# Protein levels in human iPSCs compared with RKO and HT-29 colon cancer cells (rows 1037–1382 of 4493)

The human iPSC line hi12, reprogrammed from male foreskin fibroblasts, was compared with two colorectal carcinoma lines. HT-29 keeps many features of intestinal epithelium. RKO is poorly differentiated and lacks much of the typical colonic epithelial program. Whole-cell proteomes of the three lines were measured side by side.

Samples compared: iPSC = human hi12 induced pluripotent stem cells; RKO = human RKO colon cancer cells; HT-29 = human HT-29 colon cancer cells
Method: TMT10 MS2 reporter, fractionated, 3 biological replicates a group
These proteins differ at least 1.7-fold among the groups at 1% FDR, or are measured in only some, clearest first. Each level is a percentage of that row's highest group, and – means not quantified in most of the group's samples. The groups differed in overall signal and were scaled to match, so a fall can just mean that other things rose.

ANXA9 [iPSC = 15, RKO = 18, HT-29 = 100]
TUBA4A [iPSC = 30, RKO = 24, HT-29 = 100]
TMCO3 [iPSC = 43, RKO = 16, HT-29 = 100]
PRAG1 [iPSC = 100, RKO = 20, HT-29 = 63]
NT5C3A [iPSC = 27, RKO = 43, HT-29 = 100]
JADE1 [iPSC = 100, RKO = 26, HT-29 = 17]
VAMP7 [iPSC = 18, RKO = 100, HT-29 = 37]
GPC4 [iPSC = 100, RKO = 20, HT-29 = 26]
SETDB1 [iPSC = 100, RKO = 27, HT-29 = 37]
TIMELESS [iPSC = 54, RKO = 100, HT-29 = 24]
NTHL1 [iPSC = 52, RKO = 20, HT-29 = 100]
GGT7 [iPSC = 100, RKO = 15, HT-29 = 23]
CPNE3 [iPSC = 25, RKO = 100, HT-29 = 26]
NMNAT1 [iPSC = 17, RKO = 33, HT-29 = 100]
HIP1R [iPSC = 27, RKO = 74, HT-29 = 100]
LIG4 [iPSC = 19, RKO = 78, HT-29 = 100]
PRPF40B [iPSC = 100, RKO = 18, HT-29 = 22]
PRNP [iPSC = 16, RKO = 51, HT-29 = 100]
AFDN [iPSC = 100, RKO = 28, HT-29 = 91]
PIP4P2 [iPSC = 15, RKO = 100, HT-29 = –]
P3H3 [iPSC = 100, RKO = 89, HT-29 = 22]
PLXNB1 [iPSC = 100, RKO = 18, HT-29 = 85]
GYPC [iPSC = 100, RKO = 14, HT-29 = 19]
PSPH [iPSC = 48, RKO = 20, HT-29 = 100]
POMP [iPSC = 32, RKO = 26, HT-29 = 100]
SLC27A4 [iPSC = 24, RKO = 100, HT-29 = 40]
NEDD4 [iPSC = 23, RKO = 100, HT-29 = 21]
AGPAT3 [iPSC = 17, RKO = 100, HT-29 = 66]
FAM120A [iPSC = 28, RKO = 100, HT-29 = 83]
FAS [iPSC = 17, RKO = 100, HT-29 = 39]
RRAGC [iPSC = 32, RKO = 100, HT-29 = 22]
RELB [iPSC = 17, RKO = 100, HT-29 = 23]
BICD1 [iPSC = 100, RKO = 23, HT-29 = 40]
PPP4R3B [iPSC = 58, RKO = 21, HT-29 = 100]
CDPF1 [iPSC = 100, RKO = 14, HT-29 = 70]
NHERF1 [iPSC = 49, RKO = 28, HT-29 = 100]
DSE [iPSC = 100, RKO = 23, HT-29 = 15]
UBN1 [iPSC = 32, RKO = 20, HT-29 = 100]
PALM2AKAP2 [iPSC = 100, RKO = 85, HT-29 = 25]
COBL [iPSC = 100, RKO = 29, HT-29 = 21]
KMT2C [iPSC = 56, RKO = 16, HT-29 = 100]
ASS1 [iPSC = 100, RKO = 20, HT-29 = 38]
MRS2 [iPSC = 46, RKO = 100, HT-29 = 17]
SNURF [iPSC = 100, RKO = 15, HT-29 = 33]
NMI [iPSC = 25, RKO = 67, HT-29 = 100]
ERBIN [iPSC = 29, RKO = 100, HT-29 = 80]
CROCC [iPSC = 100, RKO = 37, HT-29 = 28]
SLITRK6 [iPSC = 16, RKO = 14, HT-29 = 100]
PDZD4 [iPSC = 100, RKO = 15, HT-29 = 20]
ATP2A3 [iPSC = 100, RKO = 21, HT-29 = 69]
MYRF [iPSC = 15, RKO = 16, HT-29 = 100]
RFX5 [iPSC = 16, RKO = 23, HT-29 = 100]
ERCC1 [iPSC = 14, RKO = 100, HT-29 = 11]
INA [iPSC = 100, RKO = 15, HT-29 = 11]
MORF4L1 [iPSC = 100, RKO = 24, HT-29 = 86]
ERBB2 [iPSC = 100, RKO = 25, HT-29 = 27]
CYBC1 [iPSC = 35, RKO = 100, HT-29 = 8]
NIBAN2 [iPSC = 27, RKO = 81, HT-29 = 100]
HLA-A [iPSC = 28, RKO = 100, HT-29 = 48]
TOR1AIP2 [iPSC = 27, RKO = 100, HT-29 = 33]
RUNX1 [iPSC = 20, RKO = 98, HT-29 = 100]
MAST4 [iPSC = 20, RKO = 100, HT-29 = 25]
TIMP1 [iPSC = 18, RKO = 100, HT-29 = 45]
NDUFAF2 [iPSC = 26, RKO = 100, HT-29 = 37]
SARAF [iPSC = 100, RKO = 72, HT-29 = 19]
CENPK [iPSC = 74, RKO = 17, HT-29 = 100]
IFFO2 [iPSC = 22, RKO = 26, HT-29 = 100]
SIK3 [iPSC = 100, RKO = 8, HT-29 = 54]
ANXA10 [iPSC = 16, RKO = 17, HT-29 = 100]
HEXIM1 [iPSC = 53, RKO = 100, HT-29 = 23]
DNAJC15 [iPSC = 100, RKO = 18, HT-29 = 65]
PPP1R9B [iPSC = 25, RKO = 100, HT-29 = 41]
NOL3 [iPSC = 19, RKO = 100, HT-29 = 92]
OLFM2 [iPSC = 100, RKO = 13, HT-29 = 31]
MTDH [iPSC = 29, RKO = 100, HT-29 = 51]
ATP1B1 [iPSC = 38, RKO = 25, HT-29 = 100]
PIGS [iPSC = 23, RKO = 100, HT-29 = 14]
DTNB [iPSC = 100, RKO = 73, HT-29 = 19]
ACAA1 [iPSC = 22, RKO = 33, HT-29 = 100]
IQSEC2 [iPSC = 100, RKO = 16, HT-29 = 21]
NOP10 [iPSC = 67, RKO = 21, HT-29 = 100]
ASAP1 [iPSC = 19, RKO = 100, HT-29 = 40]
TRIM14 [iPSC = 23, RKO = 91, HT-29 = 100]
ARPC1B [iPSC = 24, RKO = 39, HT-29 = 100]
ATF7IP [iPSC = 100, RKO = 28, HT-29 = 42]
URM1 [iPSC = 6, RKO = 100, HT-29 = 6]
ATP7A [iPSC = 18, RKO = 35, HT-29 = 100]
DNAJB6 [iPSC = 100, RKO = 64, HT-29 = 25]
RELA [iPSC = 28, RKO = 97, HT-29 = 100]
MAD2L2 [iPSC = 100, RKO = 24, HT-29 = 26]
ALDH7A1 [iPSC = 100, RKO = 43, HT-29 = 27]
DESI2 [iPSC = 57, RKO = 100, HT-29 = 15]
SDSL [iPSC = 24, RKO = 100, HT-29 = 52]
PDE8A [iPSC = 18, RKO = 84, HT-29 = 100]
TNFRSF12A [iPSC = 24, RKO = 100, HT-29 = 75]
PHC3 [iPSC = 22, RKO = 100, HT-29 = 83]
SGK2 [iPSC = 15, RKO = 15, HT-29 = 100]
BRD1 [iPSC = 100, RKO = 23, HT-29 = 57]
TP53I3 [iPSC = 100, RKO = 63, HT-29 = 19]
CHMP2A [iPSC = 37, RKO = 28, HT-29 = 100]
IFNGR1 [iPSC = 38, RKO = 22, HT-29 = 100]
SVBP [iPSC = 100, RKO = 24, HT-29 = 75]
ACOT13 [iPSC = 54, RKO = 19, HT-29 = 100]
ILF2 [iPSC = 65, RKO = 100, HT-29 = 19]
SEC11C [iPSC = 20, RKO = 100, HT-29 = 23]
PIMREG [iPSC = 100, RKO = 24, HT-29 = 28]
MYO5B [iPSC = 26, RKO = 35, HT-29 = 100]
FNBP1 [iPSC = 100, RKO = 17, HT-29 = 35]
PPP3CA [iPSC = 46, RKO = 28, HT-29 = 100]
BBX [iPSC = 27, RKO = 100, HT-29 = 49]
DPYSL4 [iPSC = 100, RKO = 24, HT-29 = 18]
PCDHB8/PCDHB16/PCDHB7/… [iPSC = 28, RKO = 100, HT-29 = 20]
DHRS3 [iPSC = 27, RKO = 14, HT-29 = 100]
CDCA7L [iPSC = 100, RKO = 32, HT-29 = 27]
METTL8 [iPSC = 44, RKO = 100, HT-29 = 21]
MIEN1 [iPSC = 24, RKO = 100, HT-29 = 53]
UBQLN2 [iPSC = 100, RKO = 15, HT-29 = 91]
MRI1 [iPSC = 68, RKO = 100, HT-29 = 22]
SLC7A6 [iPSC = 17, RKO = 100, HT-29 = 18]
GBE1 [iPSC = 35, RKO = 100, HT-29 = 25]
USP11 [iPSC = 100, RKO = 26, HT-29 = 32]
HERC5 [iPSC = 100, RKO = 28, HT-29 = 14]
ARHGAP32/ARHGAP33 [iPSC = 31, RKO = 17, HT-29 = 100]
ZNF90 [iPSC = 100, RKO = 19, HT-29 = 14]
MAP4K4 [iPSC = 100, RKO = 44, HT-29 = 23]
CCN2 [iPSC = 100, RKO = 22, HT-29 = 34]
SERPINB9 [iPSC = 100, RKO = 34, HT-29 = 26]
ENTPD2 [iPSC = 16, RKO = 100, HT-29 = 15]
PCYT2 [iPSC = 55, RKO = 29, HT-29 = 100]
CSPG4 [iPSC = 29, RKO = 19, HT-29 = 100]
STK17B [iPSC = 23, RKO = 44, HT-29 = 100]
SH3BP5L [iPSC = 39, RKO = 100, HT-29 = 26]
ADD1 [iPSC = 100, RKO = 28, HT-29 = 60]
PAWR [iPSC = 100, RKO = 25, HT-29 = 36]
B2M [iPSC = 21, RKO = 76, HT-29 = 100]
FBXO38 [iPSC = 100, RKO = 21, HT-29 = 88]
LIN7A [iPSC = 100, RKO = 11, HT-29 = 18]
ERMP1 [iPSC = 37, RKO = 21, HT-29 = 100]
RIOX2 [iPSC = 28, RKO = 100, HT-29 = 64]
ABCB10 [iPSC = 28, RKO = 100, HT-29 = 14]
CEBPB [iPSC = 21, RKO = 22, HT-29 = 100]
MYLK [iPSC = 75, RKO = 23, HT-29 = 100]
UBLCP1 [iPSC = 76, RKO = 100, HT-29 = 23]
PRR12 [iPSC = 100, RKO = 24, HT-29 = 82]
GRAMD1B [iPSC = 35, RKO = 20, HT-29 = 100]
MACIR [iPSC = 24, RKO = 100, HT-29 = 17]
MAGED2 [iPSC = 100, RKO = 31, HT-29 = 30]
CRACR2A [iPSC = 22, RKO = 100, HT-29 = 48]
EMB [iPSC = 26, RKO = 100, HT-29 = 8]
AACS [iPSC = 100, RKO = 26, HT-29 = 81]
CCDC32 [iPSC = 18, RKO = 54, HT-29 = 100]
FRYL [iPSC = 70, RKO = 24, HT-29 = 100]
GALK2 [iPSC = 24, RKO = 88, HT-29 = 100]
SERPINE2 [iPSC = 100, RKO = 10, HT-29 = 53]
CAMK1D [iPSC = 27, RKO = 100, HT-29 = 9]
RAB11FIP4 [iPSC = 100, RKO = 20, HT-29 = 62]
LARGE2 [iPSC = 100, RKO = 19, HT-29 = 28]
PDE5A [iPSC = 100, RKO = 15, HT-29 = 20]
UBR7 [iPSC = 32, RKO = 100, HT-29 = 31]
SLC16A1 [iPSC = 100, RKO = 48, HT-29 = 25]
TNPO2 [iPSC = 37, RKO = 100, HT-29 = 24]
NASP [iPSC = 100, RKO = 49, HT-29 = 30]
OLFML3 [iPSC = 100, RKO = 29, HT-29 = 14]
SUCLG2 [iPSC = 30, RKO = 83, HT-29 = 100]
SYNJ1 [iPSC = 24, RKO = 100, HT-29 = 47]
MALSU1 [iPSC = 31, RKO = 100, HT-29 = 14]
TRMT1L [iPSC = 37, RKO = 100, HT-29 = 22]
GRB10 [iPSC = 100, RKO = 22, HT-29 = 26]
SLC12A4 [iPSC = 59, RKO = 100, HT-29 = 15]
SH2D4A [iPSC = 29, RKO = 100, HT-29 = 66]
ADGRG1 [iPSC = 20, RKO = 13, HT-29 = 100]
MT1E [iPSC = 16, RKO = 100, HT-29 = 16]
DPF2 [iPSC = 100, RKO = 25, HT-29 = 64]
GSDMD [iPSC = 100, RKO = 21, HT-29 = 86]
MYO1B [iPSC = 90, RKO = 100, HT-29 = 26]
HLA-B [iPSC = 82, RKO = 100, HT-29 = 12]
SMARCA2 [iPSC = 27, RKO = 82, HT-29 = 100]
IRAK1 [iPSC = 21, RKO = 60, HT-29 = 100]
PPP2R5C [iPSC = 37, RKO = 100, HT-29 = 23]
CRTAP [iPSC = 100, RKO = 40, HT-29 = 28]
HOOK3 [iPSC = 39, RKO = 100, HT-29 = 27]
XPA [iPSC = 33, RKO = 13, HT-29 = 100]
ITM2C [iPSC = 100, RKO = 31, HT-29 = 24]
POLE3 [iPSC = 28, RKO = 100, HT-29 = 80]
AGK [iPSC = 27, RKO = 100, HT-29 = 28]
HDAC6 [iPSC = 65, RKO = 20, HT-29 = 100]
CASP3 [iPSC = 100, RKO = 35, HT-29 = 23]
DSG2 [iPSC = 100, RKO = 31, HT-29 = 98]
PKN1 [iPSC = 100, RKO = 42, HT-29 = 27]
BACC1 [iPSC = 100, RKO = 34, HT-29 = 16]
ANXA11 [iPSC = 31, RKO = 36, HT-29 = 100]
PRR36 [iPSC = 100, RKO = 24, HT-29 = 26]
COL14A1 [iPSC = 100, RKO = 3, HT-29 = 14]
CPPED1 [iPSC = 76, RKO = 100, HT-29 = 25]
FAM193B [iPSC = 100, RKO = 21, HT-29 = 91]
TGOLN2 [iPSC = 28, RKO = 37, HT-29 = 100]
ZNF219 [iPSC = 100, RKO = 24, HT-29 = 21]
ME3 [iPSC = 18, RKO = 100, HT-29 = 26]
LIX1L [iPSC = 27, RKO = 100, HT-29 = 18]
TOMM22 [iPSC = 58, RKO = 100, HT-29 = 26]
CHMP7 [iPSC = 65, RKO = 100, HT-29 = 26]
PLD2 [iPSC = 100, RKO = 48, HT-29 = 11]
IRS1 [iPSC = 49, RKO = 22, HT-29 = 100]
IDH3A [iPSC = 31, RKO = 91, HT-29 = 100]
POLR1G [iPSC = 59, RKO = 22, HT-29 = 100]
TATDN1 [iPSC = 32, RKO = 31, HT-29 = 100]
AGPAT2 [iPSC = 14, RKO = 100, HT-29 = 20]
PLEK2 [iPSC = 15, RKO = 100, HT-29 = 93]
AGAP3 [iPSC = 26, RKO = 95, HT-29 = 100]
GSPT2 [iPSC = 100, RKO = 60, HT-29 = 14]
C1D [iPSC = 17, RKO = 100, HT-29 = 64]
MORC3 [iPSC = 40, RKO = 100, HT-29 = 26]
ARF4 [iPSC = 50, RKO = 100, HT-29 = 19]
HOOK2 [iPSC = 100, RKO = 27, HT-29 = 60]
ANKRD13A [iPSC = 23, RKO = 100, HT-29 = 27]
CTTN [iPSC = 32, RKO = 35, HT-29 = 100]
NAPRT [iPSC = 27, RKO = 58, HT-29 = 100]
PLEKHA1 [iPSC = 46, RKO = 20, HT-29 = 100]
TTC33 [iPSC = 30, RKO = 100, HT-29 = 28]
PCM1 [iPSC = 85, RKO = 100, HT-29 = 32]
OPLAH [iPSC = 42, RKO = 100, HT-29 = 30]
SARS2 [iPSC = 100, RKO = 29, HT-29 = 71]
ABR [iPSC = 30, RKO = 77, HT-29 = 100]
CCDC9 [iPSC = 57, RKO = 26, HT-29 = 100]
ETFB [iPSC = 29, RKO = 53, HT-29 = 100]
PDK2 [iPSC = 52, RKO = 100, HT-29 = 17]
ZNF770 [iPSC = 100, RKO = 23, HT-29 = 60]
IGF1R [iPSC = 100, RKO = 29, HT-29 = 93]
GAB1 [iPSC = 100, RKO = 16, HT-29 = 88]
ARHGEF26 [iPSC = 100, RKO = 19, HT-29 = 88]
PLIN2 [iPSC = 25, RKO = 68, HT-29 = 100]
BDH1 [iPSC = 23, RKO = 100, HT-29 = 53]
GALNT2 [iPSC = 100, RKO = 31, HT-29 = 69]
ALKBH2 [iPSC = 85, RKO = 17, HT-29 = 100]
MIS18BP1 [iPSC = 100, RKO = 30, HT-29 = 30]
MTA3 [iPSC = 100, RKO = 37, HT-29 = 26]
POGLUT2 [iPSC = 100, RKO = 62, HT-29 = 25]
CTNND1 [iPSC = 73, RKO = 31, HT-29 = 100]
SRPRB [iPSC = 27, RKO = 100, HT-29 = 42]
TRIM37 [iPSC = 100, RKO = 20, HT-29 = 72]
FMNL3 [iPSC = 38, RKO = 100, HT-29 = 13]
CASP2 [iPSC = 25, RKO = 100, HT-29 = 55]
GTF3A [iPSC = 32, RKO = 21, HT-29 = 100]
GPD1L [iPSC = 29, RKO = 100, HT-29 = 60]
ZFP36L1 [iPSC = 42, RKO = 100, HT-29 = 29]
MEX3B [iPSC = 100, RKO = 18, HT-29 = 15]
ALPK3 [iPSC = 53, RKO = 20, HT-29 = 100]
TTC9C [iPSC = 61, RKO = 22, HT-29 = 100]
SEPTIN9 [iPSC = 61, RKO = 31, HT-29 = 100]
CLEC11A [iPSC = 26, RKO = 100, HT-29 = 24]
ARL14EP [iPSC = 100, RKO = 29, HT-29 = 67]
HLA-C [iPSC = 51, RKO = 100, HT-29 = 23]
NHERF2 [iPSC = 25, RKO = 34, HT-29 = 100]
CHDH [iPSC = 29, RKO = 73, HT-29 = 100]
TTN [iPSC = 43, RKO = 18, HT-29 = 100]
ARPC5L [iPSC = 28, RKO = 100, HT-29 = 60]
PYM1 [iPSC = 100, RKO = 28, HT-29 = 99]
TTC31 [iPSC = 100, RKO = 23, HT-29 = 17]
PSME1 [iPSC = 24, RKO = 100, HT-29 = 62]
SIRT1 [iPSC = 100, RKO = 47, HT-29 = 26]
GALNT7 [iPSC = 100, RKO = 32, HT-29 = 84]
SIAE [iPSC = 19, RKO = 100, HT-29 = 74]
SERPINB6 [iPSC = 29, RKO = 79, HT-29 = 100]
EOGT [iPSC = 46, RKO = 100, HT-29 = 19]
ATP5PF [iPSC = 32, RKO = 100, HT-29 = 25]
GNPDA1 [iPSC = 37, RKO = 100, HT-29 = 24]
RPRD1A [iPSC = 100, RKO = 83, HT-29 = 27]
NISCH [iPSC = 66, RKO = 100, HT-29 = 26]
DNAJB11 [iPSC = 100, RKO = 29, HT-29 = 87]
RPS6KB1 [iPSC = 21, RKO = 100, HT-29 = 22]
SMYD4 [iPSC = 100, RKO = 52, HT-29 = 23]
CCNT1 [iPSC = 31, RKO = 100, HT-29 = 61]
VRK1 [iPSC = 59, RKO = 100, HT-29 = 29]
SSNA1 [iPSC = 100, RKO = 88, HT-29 = 26]
ZCCHC3 [iPSC = 100, RKO = 41, HT-29 = 27]
ROCK2 [iPSC = 32, RKO = 48, HT-29 = 100]
PLOD3 [iPSC = 30, RKO = 55, HT-29 = 100]
CALCOCO1 [iPSC = 27, RKO = 28, HT-29 = 100]
BCL10 [iPSC = 31, RKO = 100, HT-29 = 29]
UFM1 [iPSC = 20, RKO = 100, HT-29 = 51]
ADAP1 [iPSC = 19, RKO = 16, HT-29 = 100]
ADAM15 [iPSC = 28, RKO = 88, HT-29 = 100]
HEBP2 [iPSC = 27, RKO = 27, HT-29 = 100]
ACAT2 [iPSC = 100, RKO = 28, HT-29 = 79]
PTPN1 [iPSC = 31, RKO = 100, HT-29 = 42]
PIK3C2B [iPSC = 44, RKO = 19, HT-29 = 100]
SP4 [iPSC = 100, RKO = 20, HT-29 = 60]
RAP1GAP2 [iPSC = 100, RKO = 22, HT-29 = 47]
KBTBD8 [iPSC = 100, RKO = 100, HT-29 = 25]
DTX3L [iPSC = 28, RKO = 37, HT-29 = 100]
IDI1 [iPSC = 100, RKO = 30, HT-29 = 73]
CDKN1B [iPSC = 32, RKO = 19, HT-29 = 100]
TLN2 [iPSC = 100, RKO = 51, HT-29 = 31]
RBFOX2 [iPSC = 48, RKO = 100, HT-29 = 24]
ZNF579 [iPSC = 100, RKO = 68, HT-29 = 19]
HABP4 [iPSC = 28, RKO = 100, HT-29 = 22]
TCEAL4 [iPSC = 100, RKO = 85, HT-29 = 25]
NAXD [iPSC = 35, RKO = 21, HT-29 = 100]
TNFAIP8 [iPSC = 33, RKO = 24, HT-29 = 100]
GYS1 [iPSC = 28, RKO = 73, HT-29 = 100]
PHKA1 [iPSC = 27, RKO = 100, HT-29 = 40]
PIP4K2A [iPSC = 100, RKO = 27, HT-29 = 65]
LAMTOR5 [iPSC = 19, RKO = 100, HT-29 = 12]
DEF6 [iPSC = 29, RKO = 100, HT-29 = 35]
RECQL [iPSC = 36, RKO = 100, HT-29 = 32]
H2AC21 [iPSC = 54, RKO = 25, HT-29 = 100]
PKN3 [iPSC = 39, RKO = 100, HT-29 = 28]
RPIA [iPSC = 28, RKO = 72, HT-29 = 100]
ARHGDIB [iPSC = 19, RKO = 22, HT-29 = 100]
MRE11 [iPSC = 49, RKO = 32, HT-29 = 100]
GIGYF1 [iPSC = 100, RKO = 81, HT-29 = 28]
UEVLD [iPSC = 28, RKO = 30, HT-29 = 100]
P4HB [iPSC = 39, RKO = 33, HT-29 = 100]
TMEM109 [iPSC = 31, RKO = 100, HT-29 = 82]
BOD1 [iPSC = 100, RKO = 79, HT-29 = 19]
EFHD2 [iPSC = 22, RKO = 100, HT-29 = 74]
NEURL4 [iPSC = 74, RKO = 100, HT-29 = 27]
NIP7 [iPSC = 29, RKO = 100, HT-29 = 25]
HDAC4 [iPSC = 82, RKO = 24, HT-29 = 100]
TES [iPSC = 30, RKO = 43, HT-29 = 100]
CDCA2 [iPSC = 100, RKO = 37, HT-29 = 30]
LSR [iPSC = 55, RKO = 31, HT-29 = 100]
ATAD2B [iPSC = 100, RKO = 22, HT-29 = 51]
TOMM34 [iPSC = 33, RKO = 100, HT-29 = 74]
CCDC117 [iPSC = 100, RKO = 26, HT-29 = 49]
RDH11 [iPSC = 100, RKO = 30, HT-29 = 53]
AGMAT [iPSC = 31, RKO = 76, HT-29 = 100]
TMEM102 [iPSC = 26, RKO = 100, HT-29 = 73]
UGDH [iPSC = 34, RKO = 30, HT-29 = 100]
USP22 [iPSC = 48, RKO = 100, HT-29 = 28]
RAP1B/RAP1BL [iPSC = 31, RKO = 100, HT-29 = 41]
CMC2 [iPSC = 28, RKO = 90, HT-29 = 100]
UBE2A [iPSC = 24, RKO = 100, HT-29 = 15]
MET [iPSC = 27, RKO = 28, HT-29 = 100]
INTS11 [iPSC = 100, RKO = 27, HT-29 = 59]
ZNF106 [iPSC = 100, RKO = 33, HT-29 = 56]
PSMD2 [iPSC = 38, RKO = 100, HT-29 = 29]
GLYR1 [iPSC = 89, RKO = 32, HT-29 = 100]
QSOX1 [iPSC = 28, RKO = 26, HT-29 = 100]
TESC [iPSC = 23, RKO = 51, HT-29 = 100]
SATB2 [iPSC = 13, RKO = 100, HT-29 = 14]
ERG28 [iPSC = 100, RKO = 63, HT-29 = 12]
FKBP7 [iPSC = 59, RKO = 100, HT-29 = 20]
TMED1 [iPSC = 58, RKO = 100, HT-29 = 21]
CD74 [iPSC = 100, RKO = 13, HT-29 = 13]
IREB2 [iPSC = 32, RKO = 35, HT-29 = 100]